## Fatty acids, bile acids and steroids in stool of Bangladeshi infants from birth to two years (C18 negative mode)

Stool samples from a Dhaka, Bangladesh birth cohort span birth to 24 months. They were extracted with methanol and analysed by C18 reversed-phase LC-MS in negative ion mode. This method covers free fatty acids, oxidized lipids, bile acids and sulfated steroids. Secondary bile acids such as deoxycholic and lithocholic acid are made only by gut bacteria from bile acids secreted by the liver.

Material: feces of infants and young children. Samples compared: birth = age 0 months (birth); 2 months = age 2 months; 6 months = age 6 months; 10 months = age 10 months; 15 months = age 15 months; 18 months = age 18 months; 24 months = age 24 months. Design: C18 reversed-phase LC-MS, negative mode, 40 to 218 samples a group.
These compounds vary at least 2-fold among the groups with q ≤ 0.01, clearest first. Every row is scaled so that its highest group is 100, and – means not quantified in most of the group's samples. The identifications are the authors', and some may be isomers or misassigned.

name,birth,2 months,6 months,10 months,15 months,18 months,24 months
Pregnenolone sulfate,100,32,5,1,<1,<1,<1
Deoxycholic acid,<1,<1,<1,<1,<1,1,100
DHEA sulfate,100,12,4,2,2,1,<1
Lithocholic acid,<1,<1,<1,<1,1,4,100
Hyodeoxycholic acid or Ursodeoxycholic acid,5,1,5,36,61,63,100
Taurohyodeoxycholic acid or Tauroursodeoxycholic acid,100,<1,<1,<1,1,2,3
Lauric acid,5,100,48,17,12,10,6
2-Hydroxyhexadecanoic acid,100,9,12,16,27,35,87
Salicylic acid,20,12,19,54,64,76,100
Eicosadienoic acid,19,100,61,42,39,35,24
4-Hydroxyphenylacetic acid,3,4,13,50,95,100,31
"12,13-DiHOME",12,25,38,53,78,78,100
Docosapentaenoic acid,13,100,78,62,52,46,27
Phenylacetylglutamine,100,9,15,18,3,2,1
Eicosatrienoic acid,35,100,66,47,41,40,26
Glycochenodeoxycholic acid,100,5,10,17,29,45,74
Taurochenodeoxycholic acid,100,2,1,<1,1,2,2
"9,10-DiHOME",11,27,44,65,89,96,100
Eicosapentaenoic acid,19,100,71,36,26,23,16
Ribothymidine,100,7,8,15,25,26,34
Arachidonic acid,59,100,77,53,44,42,29
9-HETE,100,78,37,27,17,19,13
3-Hydroxyhexanoic acid,16,15,22,40,68,100,77
12-HETE or 8-HETE,100,73,38,27,21,20,14
Taurocholic acid,100,1,1,<1,<1,1,1
Palmitoleic acid,55,100,58,37,35,31,23
3-Methyladipic acid,46,30,40,56,79,98,100
Myristic acid,31,100,64,38,35,30,24
Phenyllactic acid,5,81,100,54,57,74,85
Docosahexaenoic acid,50,100,72,54,48,41,29
Eicosenoic acid,44,100,62,48,45,45,34
Glycocholic acid,100,3,3,3,3,5,6
15-HETE,100,92,57,38,34,37,22
20-HDoHE,66,100,51,42,34,33,21
Chenodeoxycholic acid,18,89,99,93,100,97,100
5-HETE,100,78,45,39,32,36,22
Indoleacetic acid,27,19,21,61,97,100,99
Phytanic acid,8,100,81,74,94,95,78
Palmitoylethanolamide,94,26,59,82,89,100,68
N-Formylmethionine,12,81,100,82,50,49,36
13-Docosenoic acid,83,100,72,57,54,50,33
HDoHE,93,100,52,41,37,38,22
Cholic acid,23,87,100,93,89,93,71
Hexose,25,69,100,65,46,41,35
alpha-Linolenic acid,13,100,77,67,69,77,62
Linoleic acid,27,100,80,70,65,67,64
N-Acetylalanine,29,76,100,92,75,71,70
Myristoleic acid,58,100,63,42,47,44,31
Sebacic acid,66,43,44,50,73,100,95
N-Acetyltyrosine,20,100,80,78,72,66,59
13-HODE,23,87,76,79,85,100,91
Pentadecanoic acid,100,58,48,40,49,56,73

Pregnenolone sulfate and DHEA sulfate are highest at birth, consistent with steroids of fetal adrenal origin passing into meconium. Taurocholic and taurochenodeoxycholic acid are also highest at birth. The secondary bile acids deoxycholic and lithocholic acid appear in quantity only at 24 months.